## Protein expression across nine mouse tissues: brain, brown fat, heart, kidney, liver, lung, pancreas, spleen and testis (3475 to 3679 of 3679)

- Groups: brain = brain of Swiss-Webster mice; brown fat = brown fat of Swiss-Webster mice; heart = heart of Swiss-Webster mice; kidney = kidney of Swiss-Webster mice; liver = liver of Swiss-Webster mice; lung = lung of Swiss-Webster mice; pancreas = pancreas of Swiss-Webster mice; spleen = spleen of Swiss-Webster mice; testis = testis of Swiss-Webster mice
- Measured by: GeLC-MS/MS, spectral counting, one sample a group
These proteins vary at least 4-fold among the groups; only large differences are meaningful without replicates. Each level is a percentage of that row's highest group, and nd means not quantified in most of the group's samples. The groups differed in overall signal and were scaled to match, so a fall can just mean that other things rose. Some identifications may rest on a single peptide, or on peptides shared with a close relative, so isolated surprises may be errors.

| gene | description | brain | brown fat | heart | kidney | liver | lung | pancreas | spleen | testis |
| --- | --- | --- | --- | --- | --- | --- | --- | --- | --- | --- |
| Ppap2b | Lipid phosphate phosphohydrolase 3 | 100 | nd | nd | 8 | 17 | 37 | nd | nd | nd |
| Mkl2 | MKL/myocardin-like 2 isoform 1 | 100 | nd | 11 | nd | nd | 66 | 12 | 7 | 7 |
| Fn3krp | Ketosamine-3-kinase | 100 | nd | 11 | 61 | 9 | 51 | 12 | 100 | 81 |
| Clmn | Calmin | 100 | nd | nd | 8 | 35 | nd | 12 | nd | nd |
| Mical3 | [F-actin]-monooxygenase MICAL3 | 100 | nd | 21 | nd | nd | 15 | nd | nd | 30 |
| Tiam1 | Rho guanine nucleotide exchange factor TIAM1 | 100 | nd | nd | nd | nd | nd | nd | nd | 7 |
| Tecpr2 | tectonin beta-propeller repeat containing 2 | 100 | nd | nd | nd | nd | nd | nd | nd | 15 |
| Cops7b | COP9 signalosome complex subunit 7b | 100 | nd | 53 | 8 | 43 | 29 | 12 | 27 | 52 |
| Pfdn1 | Prefoldin subunit 1 | 100 | 27 | 11 | 31 | 26 | nd | 24 | 7 | 30 |
| Celsr2 | Cadherin EGF LAG seven-pass G-type receptor 2 | 100 | nd | nd | 31 | nd | nd | 24 | nd | nd |
| Irgq | Immunity-related GTPase family Q protein | 100 | 13 | nd | nd | 17 | 15 | nd | 13 | nd |
| Pts | 6-pyruvoyl tetrahydrobiopterin synthase | 100 | 13 | 32 | 84 | 43 | 37 | nd | 20 | 15 |
| Tspan7 | Tetraspanin-7 | 100 | nd | nd | nd | nd | 7 | nd | nd | nd |
| Setd7 | Histone-lysine N-methyltransferase SETD7 | 100 | nd | 11 | 8 | nd | 22 | nd | 7 | nd |
| Osbpl6 | Oxysterol-binding protein-related protein 6 | 100 | nd | 11 | 38 | nd | 66 | nd | nd | nd |
| Arpc5l | Actin-related protein 2/3 complex subunit 5-like protein | 100 | 13 | 85 | 69 | 87 | 37 | 48 | 100 | 37 |
| Rab24 | Ras-related protein Rab-24 | 100 | 53 | 43 | 77 | 87 | 22 | 24 | 47 | 37 |
| Tmod3 | Tropomodulin-3 | nd | nd | nd | 38 | 9 | 22 | 48 | 100 | 30 |
| Csnk1a1 | Casein kinase I isoform alpha | 58 | nd | 53 | 15 | 35 | 73 | 24 | 100 | 74 |
| Ints7 | Integrator complex subunit 7 | 8 | 13 | nd | 23 | 9 | nd | nd | 100 | 89 |
| H2-L | H-2 class I histocompatibility antigen, L-D alpha chain | nd | 80 | 53 | 46 | 78 | 80 | 36 | 100 | 22 |
| Npm3 | Nucleoplasmin-3 | nd | nd | nd | 15 | nd | nd | 36 | 100 | 81 |
| Zc3hav1 | Zinc finger CCCH-type antiviral protein 1 | 8 | nd | nd | nd | 35 | 37 | 12 | 100 | 7 |
| Emd | Emerin | 58 | 27 | 75 | 8 | 35 | 66 | 12 | 100 | 37 |
| Zc3h4 | Zinc finger CCCH domain-containing protein 4 | 8 | nd | nd | nd | nd | 7 | 24 | 100 | 37 |
| Hck | Tyrosine-protein kinase HCK | nd | nd | nd | nd | 9 | 7 | nd | 100 | nd |
| Akap8 | A-kinase anchor protein 8 | 8 | 53 | nd | nd | 26 | 44 | 24 | 100 | 30 |
| Psmf1 | Proteasome inhibitor PI31 subunit | 67 | nd | 43 | 8 | 35 | 44 | nd | 100 | 52 |
| Ranbp10 | Ran-binding protein 10 | nd | nd | nd | 8 | 9 | 7 | nd | 100 | nd |
| Ctbp1 | C-terminal-binding protein 1 | 83 | 40 | 21 | 23 | 26 | 51 | 84 | 100 | 52 |
| Nek7 | Serine/threonine-protein kinase Nek7 | 25 | nd | 64 | 46 | 52 | 73 | 12 | 100 | 7 |
| Lrmp | Lymphoid-restricted membrane protein | 25 | nd | nd | nd | nd | nd | 12 | 100 | nd |
| Ncf2 | Neutrophil cytosol factor 2 | nd | nd | nd | nd | nd | 15 | nd | 100 | nd |
| Tpp1 | Tripeptidyl-peptidase 1 | 25 | 27 | nd | 84 | 35 | 51 | 12 | 100 | 37 |
| Def6 | Differentially expressed in FDCP 6 | nd | nd | 11 | nd | nd | nd | nd | 100 | nd |
| Stat5b | Signal transducer and activator of transcription 5B | nd | 13 | 53 | 15 | 52 | 44 | 12 | 100 | nd |
| Cep250 | Centrosome-associated protein CEP250 | nd | nd | nd | nd | 9 | nd | nd | 100 | nd |
| Gypa | Glycophorin-A | nd | 27 | 43 | nd | 9 | 37 | nd | 100 | nd |
| Luc7l2 | Putative RNA-binding protein Luc7-like 2 | 8 | nd | 11 | 8 | 17 | 7 | 24 | 100 | 22 |
| Atrx | Transcriptional regulator ATRX | nd | nd | nd | 8 | nd | nd | nd | 100 | nd |
| Prps2 | Ribose-phosphate pyrophosphokinase 2 | 42 | 13 | 21 | 100 | 17 | 51 | 48 | 47 | 15 |
| Pxmp4 | Peroxisomal membrane protein 4 | nd | 13 | 11 | 100 | 96 | 15 | nd | nd | 15 |
| Sigirr | Single Ig IL-1-related receptor | nd | nd | nd | 100 | 9 | 7 | nd | 7 | nd |
| Vill | Villin-like protein | nd | nd | nd | 100 | 9 | nd | nd | nd | nd |
| Gsta2 | Glutathione S-transferase A2 | nd | nd | nd | 100 | 61 | 7 | nd | nd | 30 |
| Csrp2 | Cysteine and glycine-rich protein 2 | nd | nd | nd | 100 | 26 | 59 | 12 | 74 | 15 |
| Smpd2 | Sphingomyelin phosphodiesterase 2 | 8 | nd | 53 | 100 | 17 | 29 | 85 | 7 | 7 |
| Fus | RNA-binding protein FUS | 8 | 27 | 21 | 100 | nd | 37 | 36 | 94 | 59 |
| 1110037F02Rik | hypothetical protein LOC66185 | 17 | nd | nd | 100 | 9 | 7 | 12 | 87 | 37 |
| Gm13671 | 39S ribosomal protein L23, mitochondrial | 67 | 93 | 75 | 100 | 87 | 7 | 12 | 40 | 52 |
| Kdelr2 | ER lumen protein-retaining receptor 2 | nd | nd | 11 | 32 | 90 | 30 | 100 | 14 | 23 |
| Rsl1d1 | Ribosomal L1 domain-containing protein 1 | nd | 14 | nd | nd | nd | nd | 100 | 55 | 15 |
| Alg5 | Dolichyl-phosphate beta-glucosyltransferase | nd | nd | 55 | 40 | 45 | 23 | 100 | 14 | nd |
| Stx18 | Syntaxin-18 | nd | 14 | nd | nd | 36 | nd | 100 | 21 | 31 |
| LOC100048559 | Splicing factor, arginine/serine-rich 1 | nd | 14 | nd | 16 | nd | 15 | 100 | 69 | 8 |
| Scyl3 | Protein-associating with the carboxyl-terminal domain of ezrin | 35 | 28 | 11 | 32 | 27 | 23 | 100 | 76 | 46 |
| Tmlhe | Trimethyllysine dioxygenase, mitochondrial | nd | 97 | 99 | 71 | 54 | nd | 100 | nd | 8 |
| Ints3 | Integrator complex subunit 3 | 26 | 14 | 22 | 32 | 54 | 23 | 100 | 41 | 92 |
| Spcs1 | Signal peptidase complex subunit 1 | nd | nd | nd | nd | 18 | nd | 100 | nd | 15 |
| Galnt2 | Polypeptide N-acetylgalactosaminyltransferase 2 | nd | 28 | 11 | 24 | 9 | 38 | 100 | 21 | 8 |
| Zfr | Zinc finger RNA-binding protein | 26 | nd | nd | 8 | nd | 83 | 100 | 76 | 84 |
| Otud6b | Deubiquitinase OTUD6B | 52 | nd | 88 | 16 | 18 | 46 | 100 | 7 | 8 |
| Dicer1 | Endoribonuclease Dicer | 9 | nd | nd | 16 | 9 | 15 | 100 | 41 | 84 |
| Fam114a2 | Protein FAM114A2 | 17 | 14 | 11 | 8 | nd | 53 | 100 | 76 | 84 |
| AU040320 | Uncharacterized protein KIAA0319-like | 35 | nd | 11 | 32 | nd | nd | 100 | 7 | 46 |
| 2610029G23Rik | UPF0368 protein Cxorf26 homolog | 95 | 83 | 22 | 48 | 63 | 38 | 100 | 97 | 54 |
| Atl2 | Atlastin-2 | 69 | 28 | 55 | 8 | 54 | 30 | 100 | 62 | 92 |
| Lgtn | Ligatin | nd | nd | 11 | 8 | 18 | 8 | 100 | 69 | 8 |
| Tbc1d5 | TBC1 domain family member 5 | 52 | 42 | 22 | nd | nd | 23 | nd | 42 | 100 |
| Efcab5 | EF-hand calcium-binding domain-containing protein 5 | nd | nd | nd | nd | 9 | nd | nd | nd | 100 |
| 1110004F10Rik | Small acidic protein | 96 | nd | 22 | 56 | 72 | 46 | 25 | 56 | 100 |
| Tbpl1 | TATA box-binding protein-like 1 | 43 | nd | nd | 32 | nd | 15 | nd | 56 | 100 |
| Abhd4 | (Lyso)-N-acylphosphatidylethanolamine lipase | 17 | nd | nd | nd | nd | 15 | nd | nd | 100 |
| Kidins220 | Kidins220 protein | 17 | nd | 11 | 48 | nd | 30 | 13 | 49 | 100 |
| BC048355 | Deoxyribonucleoside 5'-monophosphate N-glycosidase | nd | nd | nd | 64 | 45 | 8 | 25 | 14 | 100 |
| Nudcd1 | NudC domain-containing protein 1 | 17 | nd | nd | nd | 9 | 38 | 50 | 42 | 100 |
| 2400003C14Rik | IST1 homolog | 9 | 42 | 11 | 80 | nd | 76 | 50 | 69 | 100 |
| Adam32 | Disintegrin and metalloproteinase domain-containing protein 32 | nd | nd | nd | nd | nd | nd | nd | 7 | 100 |
| Th1l | Negative elongation factor D | nd | nd | nd | nd | 9 | 8 | nd | 35 | 100 |
| Pelp1 | Proline-, glutamic acid- and leucine-rich protein 1 | 61 | nd | 22 | 16 | nd | nd | 50 | 90 | 100 |
| A630007B06Rik | Uncharacterized protein C10orf118 homolog | 9 | nd | 22 | nd | 9 | 46 | 38 | 7 | 100 |
| Dr1 | Protein Dr1 | 17 | 28 | nd | nd | 9 | 8 | 25 | 21 | 100 |
| 2510039O18Rik | Uncharacterized protein KIAA2013 | nd | nd | nd | 16 | nd | 8 | nd | 7 | 100 |
| Tax1bp1 | Tax1-binding protein 1 homolog | 17 | nd | nd | 8 | 9 | 8 | nd | 42 | 100 |
| Smg6 | Telomerase-binding protein EST1A | nd | nd | nd | nd | nd | nd | 13 | 21 | 100 |
| Fam135a | Protein FAM135A | nd | nd | nd | nd | nd | nd | 13 | nd | 100 |
| Cirbp | Cold-inducible RNA-binding protein | 26 | 28 | 11 | 8 | 36 | 38 | 75 | 28 | 100 |
| Aamp | Angio-associated migratory protein | 9 | nd | nd | 8 | nd | 15 | 38 | 28 | 100 |
| Tusc3 | Dolichyl-diphosphooligosaccharide--protein glycosyltransferase subunit TUSC3 | 9 | nd | nd | nd | nd | nd | nd | nd | 100 |
| Ttc26 | Tetratricopeptide repeat protein 26 | nd | nd | nd | nd | nd | nd | 13 | nd | 100 |
| LOC100048066 | THUMP domain-containing protein 1 | 35 | 28 | nd | 24 | 9 | 23 | 38 | 83 | 100 |
| Il4i1 | L-amino-acid oxidase | nd | nd | nd | nd | nd | nd | nd | 7 | 100 |
| Sra1 | Steroid receptor RNA activator 1 | 52 | 28 | 100 | 24 | 72 | 15 | 13 | 77 | 69 |
| 2610301F02Rik | Putative uncharacterized protein | nd | nd | 100 | 16 | nd | 76 | 25 | nd | nd |
| Chchd10 | Nur77 downstream gene 2 | 35 | 42 | 100 | 24 | 18 | nd | nd | nd | 39 |
| S100a13 | Protein S100-A13 | 44 | 97 | 100 | 24 | 27 | 69 | nd | 14 | 8 |
| Inpp5a | Inositol polyphosphate-5-phosphatase A | 70 | nd | 100 | 24 | nd | 38 | nd | nd | 8 |
| H2-Q10 | H-2 class I histocompatibility antigen, Q10 alpha chain | nd | 56 | 100 | 24 | 100 | 69 | 25 | 35 | 23 |
| Mtch1 | Mitochondrial carrier homolog 1 | 17 | 56 | 100 | 24 | 9 | 61 | nd | 14 | nd |
| Abhd10 | Palmitoyl-protein thioesterase ABHD10, mitochondrial | 96 | 42 | 100 | 32 | nd | 15 | 13 | 42 | 85 |
| Cav3 | Caveolin-3 | nd | 14 | 100 | nd | nd | 23 | nd | nd | nd |
| Fbln2 | Fibulin-2 | nd | nd | 100 | nd | nd | 8 | 13 | nd | nd |
| Mrpl18 | Large ribosomal subunit protein uL18m | 35 | 83 | 100 | 64 | 36 | 31 | 13 | 21 | 15 |
| C8a | Complement component C8 alpha chain | nd | 97 | 100 | 32 | 63 | 31 | nd | 14 | 31 |
| Prkab1 | 5'-AMP-activated protein kinase subunit beta-1 | 17 | 42 | 100 | 40 | 36 | 76 | nd | 97 | 8 |
| Tmem85 | Transmembrane protein 85 | 9 | 70 | 45 | 64 | 100 | 46 | 88 | 63 | 23 |
| Bri3bp | BRI3-binding protein | 87 | 70 | 45 | 48 | 100 | 15 | 38 | 56 | 46 |
| Lass2 | LAG1 longevity assurance homolog 2 | 9 | 14 | nd | 40 | 100 | 38 | nd | 42 | 23 |
| Slc29a1 | Equilibrative nucleoside transporter 1 | nd | nd | 22 | 32 | 100 | 54 | nd | 42 | 31 |
| Tmbim6 | Bax inhibitor 1 | nd | nd | nd | 24 | 100 | 15 | 63 | 7 | nd |
| Pex16 | Peroxisomal membrane protein PEX16 | nd | 14 | 11 | 32 | 100 | 8 | nd | nd | 62 |
| Stat2 | Signal transducer and activator of transcription 2 | 9 | nd | nd | nd | 100 | 38 | 38 | 63 | 8 |
| Ankrd28 | Serine/threonine-protein phosphatase 6 regulatory ankyrin repeat subunit A | 26 | 28 | 45 | 40 | 100 | 15 | 51 | nd | 85 |
| Sat2 | Thialysine N-epsilon-acetyltransferase | 17 | nd | 11 | 80 | 100 | 8 | nd | 7 | 62 |
| Dhcr24 | Delta(24)-sterol reductase | nd | nd | nd | 32 | 100 | 8 | nd | nd | nd |
| Gstm4 | Glutathione S-transferase Mu 4 | 17 | nd | 11 | 8 | 100 | 8 | nd | nd | nd |
| A2ld1 | AIG2-like domain-containing protein 1 | 35 | nd | nd | 64 | 100 | 15 | nd | nd | 8 |
| Fam176b | Protein FAM176B | 9 | 28 | 11 | 24 | 18 | 100 | nd | 14 | 8 |
| Kank3 | KN motif and ankyrin repeat domain-containing protein 3 | 9 | 28 | nd | nd | nd | 100 | nd | 7 | nd |
| Mospd2 | Motile sperm domain-containing protein 2 | 9 | nd | 11 | 24 | 27 | 100 | nd | 28 | 31 |
| Cldn5 | Claudin-5 | 9 | nd | nd | nd | nd | 100 | nd | 7 | nd |
| Chmp5 | Charged multivesicular body protein 5 | 88 | 14 | 45 | 24 | 27 | 100 | 25 | 42 | 47 |
| Mcc | mutated in colorectal cancers isoform 1 | nd | 28 | 11 | nd | nd | 100 | nd | nd | nd |
| Nr3c1 | Glucocorticoid receptor | 18 | 14 | 34 | 8 | 46 | 100 | 51 | 21 | nd |
| Lrp4 | Low-density lipoprotein receptor-related protein 4 | 9 | nd | nd | nd | nd | 100 | nd | nd | nd |
| Src | Proto-oncogene tyrosine-protein kinase Src | 61 | nd | nd | nd | nd | 100 | nd | 14 | 62 |
| Epn2 | Epsin-2 | 70 | 28 | nd | 8 | nd | 100 | nd | nd | 8 |
| S100a9 | Protein S100-A9 | nd | 14 | 11 | nd | 18 | 100 | 13 | 98 | 8 |
| Fam82a1 | Regulator of microtubule dynamics protein 2 | nd | nd | 11 | nd | 36 | 100 | nd | nd | 54 |
| Gm9835 | similar to Chain A, Crystal Structure Of Glia Maturation Factor-Gamma (Gmfg) From Mus Musculus At 1.50 A Resolution | 70 | 14 | 22 | 32 | 46 | 100 | 13 | 91 | 47 |
| Mri1 | Methylthioribose-1-phosphate isomerase | 45 | 14 | 46 | 16 | 74 | 8 | 78 | 100 | 32 |
| Prim1 | DNA primase small subunit | nd | nd | nd | nd | nd | 8 | nd | 100 | nd |
| Rbm14 | RNA-binding protein 14 | 18 | 14 | nd | 82 | 19 | 31 | 39 | 100 | 71 |
| Atf7ip | Activating transcription factor 7-interacting protein 1 | 18 | nd | nd | nd | nd | 16 | 26 | 100 | 40 |
| Ggt5 | Glutathione hydrolase 5 proenzyme | nd | nd | 11 | 16 | nd | nd | nd | 100 | 40 |
| Gm12250 | Interferon-gamma-inducible GTPase 10 | 9 | nd | nd | nd | 19 | 24 | nd | 100 | nd |
| Adrm1 | Proteasomal ubiquitin receptor ADRM1 | 36 | 57 | 80 | 90 | 74 | 47 | 13 | 100 | 79 |
| Isg20 | Interferon-stimulated gene 20 kDa protein | nd | nd | nd | nd | 9 | 31 | 13 | 100 | nd |
| Prkd2 | Serine/threonine-protein kinase D2 | nd | 14 | 11 | 8 | nd | 47 | nd | 100 | nd |
| Tsr1 | Pre-rRNA-processing protein TSR1 homolog | nd | nd | nd | nd | 37 | 8 | 39 | 100 | 32 |
| Hnrpdl | Heterogeneous nuclear ribonucleoprotein D-like | 18 | nd | 23 | 8 | 9 | 31 | 13 | 100 | 16 |
| Snrpb | Small nuclear ribonucleoprotein-associated protein B | 45 | nd | 11 | 74 | 19 | 24 | 65 | 100 | 24 |
| Ubac1 | Ubiquitin-associated domain-containing protein 1 | nd | 14 | nd | 8 | 9 | 8 | nd | 100 | 24 |
| Dennd4a | hypothetical protein LOC102442 | 89 | nd | nd | nd | nd | 24 | 13 | 100 | 8 |
| Cd82 | CD82 antigen | 36 | nd | nd | 41 | 19 | 24 | 13 | 100 | nd |
| Myl12b | Myosin regulatory light chain 12B | 36 | 71 | 11 | 57 | 84 | 71 | 78 | 100 | 24 |
| Carm1 | Histone-arginine methyltransferase CARM1 | 9 | 14 | 80 | nd | nd | 24 | nd | 100 | 16 |
| Mtmr3 | Phosphatidylinositol-3,5-bisphosphate 3-phosphatase MTMR3 | 36 | 14 | 11 | nd | nd | 8 | nd | 100 | 63 |
| Tsg101 | Tumor susceptibility gene 101 protein | 89 | 29 | 23 | 41 | 9 | 39 | 78 | 100 | 71 |
| Bzw2 | Basic leucine zipper and W2 domain-containing protein 2 | nd | 14 | 80 | 25 | nd | 24 | 78 | 100 | nd |
| Txn2 | Thioredoxin, mitochondrial | 72 | 100 | 91 | 58 | 37 | 39 | 52 | 14 | 40 |
| Mrpl40 | Large ribosomal subunit protein mL40 | 72 | 100 | 57 | 82 | 74 | 24 | 13 | 64 | 56 |
| Ganc | Neutral alpha-glucosidase C | 18 | 100 | 34 | 41 | 47 | 16 | nd | 36 | 16 |
| Tgoln1 | Trans-Golgi network integral membrane protein 1 | nd | 100 | nd | 25 | 37 | 63 | 39 | 36 | 16 |
| Adck1 | AarF domain-containing protein kinase 1 | 27 | 100 | 91 | 66 | 9 | 16 | nd | nd | 16 |
| Yars2 | Tyrosine--tRNA ligase, mitochondrial | 45 | 100 | 80 | 49 | 47 | 8 | nd | 21 | 32 |
| Timm9 | Mitochondrial import inner membrane translocase subunit Tim9 | 81 | 100 | 91 | 58 | 65 | 8 | 13 | 7 | 24 |
| 2610029I01Rik | hypothetical protein LOC77032 | 81 | 100 | 46 | 66 | 74 | nd | 13 | nd | nd |
| Aldh3b2 | Aldehyde dehydrogenase family 3 member B2 | nd | 100 | nd | nd | nd | 8 | nd | 7 | nd |
| Aqp7 | Aquaporin-7 | nd | 100 | nd | nd | nd | nd | nd | nd | 8 |
| Mrpl41 | Large ribosomal subunit protein mL41 | 90 | 100 | 80 | 66 | 65 | nd | 39 | 7 | 63 |
| Vkorc1l1 | Vitamin K epoxide reductase complex subunit 1-like protein 1 | 27 | 100 | 23 | 41 | 56 | 31 | 78 | 36 | 71 |
| Slc25a32 | Solute carrier family 25 member 32 | nd | 100 | nd | 25 | 9 | 16 | 13 | 7 | 16 |
| Coq10b | Coenzyme Q-binding protein COQ10 homolog B, mitochondrial | 9 | 100 | 23 | 49 | 28 | 8 | nd | nd | nd |
| Fetub | Fetuin-B | nd | 100 | 69 | 25 | 47 | 86 | nd | 21 | 79 |
| Pank1 | Pantothenate kinase 1 | 9 | 100 | nd | 16 | 9 | nd | nd | nd | nd |
| 4833426J09Rik | pyruvate dehydrogenase phosphatase isoenzyme 2 | nd | 100 | 23 | 49 | 9 | 8 | 13 | 14 | nd |
| Npepl1 | Probable aminopeptidase NPEPL1 | nd | 100 | 91 | 58 | 65 | 47 | nd | 50 | 24 |
| Gm14494 | Mitochondrial import receptor subunit TOM20 homolog | 18 | 100 | 34 | 25 | 9 | 31 | 26 | 29 | 32 |
| Tep1 | Telomerase protein component 1 | nd | 100 | nd | 8 | 37 | 39 | 39 | 14 | 8 |
| ND3 | NADH-ubiquinone oxidoreductase chain 3 | 18 | 100 | 80 | 25 | 19 | 8 | 13 | 7 | 16 |
| Commd5 | COMM domain-containing protein 5 | 72 | 100 | 57 | 66 | 93 | 63 | 26 | 21 | 16 |
| Commd8 | COMM domain-containing protein 8 | 36 | 29 | 12 | 100 | 38 | 24 | 13 | 58 | 16 |
| 1810027O10Rik | UPF0451 protein C17orf61 homolog | 9 | 29 | 35 | 100 | 66 | 32 | 13 | 7 | 32 |
| Slc13a3 | Na(+)/dicarboxylate cotransporter 3 | 9 | nd | nd | 100 | nd | nd | nd | nd | nd |
| Mrpl50 | Large ribosomal subunit protein mL50 | 64 | 43 | 58 | 100 | 38 | nd | nd | nd | 24 |
| Casr | Extracellular calcium-sensing receptor | nd | nd | nd | 100 | nd | 16 | nd | nd | nd |
| Cd151 | CD151 antigen | 36 | 87 | 69 | 100 | 28 | 24 | nd | 51 | 32 |
| Fadd | FAS-associated death domain protein | nd | 58 | 23 | 100 | 47 | 24 | 26 | 43 | 56 |
| Tbc1d13 | TBC1 domain family member 13 | nd | 14 | nd | 100 | nd | 8 | 13 | 51 | 56 |
| Naga | Alpha-N-acetylgalactosaminidase | 18 | 29 | nd | 100 | 19 | 48 | 26 | 80 | nd |
| Adcy6 | Adenylate cyclase type 6 | 82 | 43 | 69 | 100 | nd | 16 | 26 | 7 | nd |
| Slc27a4 | Long-chain fatty acid transport protein 4 | 100 | 43 | 46 | 50 | 66 | 40 | 39 | 15 | 48 |
| Scamp3 | Secretory carrier-associated membrane protein 3 | 100 | 14 | 35 | 83 | 28 | 48 | 53 | 58 | 48 |
| Wdr13 | WD repeat-containing protein 13 | 100 | nd | nd | 25 | nd | 16 | nd | nd | 16 |
| Slc12a6 | Solute carrier family 12 member 6 | 100 | nd | nd | 92 | nd | 40 | nd | 22 | nd |
| Isca1 | Iron-sulfur cluster assembly 1 homolog, mitochondrial | 100 | 72 | 81 | 33 | 19 | 16 | nd | 22 | 8 |
| Mras | Ras-related protein M-Ras | 100 | nd | nd | 8 | nd | 8 | nd | nd | 16 |
| Syngr1 | Synaptogyrin-1 | 100 | 14 | 35 | 17 | nd | 16 | nd | 7 | 16 |
| Kcnj10 | ATP-sensitive inward rectifier potassium channel 10 | 100 | nd | nd | 8 | nd | nd | nd | nd | nd |
| Fmn2 | Formin-2 | 100 | nd | nd | nd | nd | 8 | nd | nd | nd |
| Dpp8 | Dipeptidyl peptidase 8 | 100 | 72 | 35 | 25 | nd | 48 | 13 | 80 | 32 |
| Pcdhgc5 | protocadherin gamma subfamily C, 5 | 100 | 14 | nd | nd | nd | 8 | nd | nd | nd |
| Ttc9b | Tetratricopeptide repeat protein 9B | 100 | nd | nd | nd | nd | 8 | nd | 7 | 8 |
| Ptprn2 | Receptor-type tyrosine-protein phosphatase N2 | 100 | nd | nd | 17 | nd | nd | nd | nd | nd |
| Pctk1 | Serine/threonine-protein kinase PCTAIRE-1 | 100 | 29 | 58 | 42 | 19 | 48 | 26 | 51 | 32 |
| Ppp1r2 | Protein phosphatase inhibitor 2 | 100 | nd | 23 | 8 | nd | 16 | nd | 15 | 32 |
| Vps28 | Vacuolar protein sorting-associated protein 28 homolog | 100 | 43 | 46 | 50 | 85 | 64 | 13 | 44 | 64 |
| Rabggta | Geranylgeranyl transferase type-2 subunit alpha | 100 | 43 | 58 | 67 | 47 | 8 | 39 | 36 | 40 |
| 2310003F16Rik | Huntingtin-interacting protein K | 100 | 14 | 12 | 25 | 47 | 16 | 39 | 22 | 64 |
| Dctn6 | Dynactin subunit 6 | 100 | 14 | 46 | 42 | nd | 24 | nd | 22 | 32 |
| Lin7c | Protein lin-7 homolog C | 100 | 58 | 81 | 83 | 28 | 88 | nd | 22 | 16 |
| Gnb4 | Guanine nucleotide-binding protein subunit beta-4 | 100 | 14 | 23 | nd | nd | 72 | 13 | 15 | nd |
| Nanp | N-acylneuraminate-9-phosphatase | 100 | nd | nd | 17 | 19 | 8 | nd | 73 | 8 |
| Inpp1 | Inositol polyphosphate 1-phosphatase | 100 | 29 | 93 | 33 | 66 | 32 | 92 | 22 | 16 |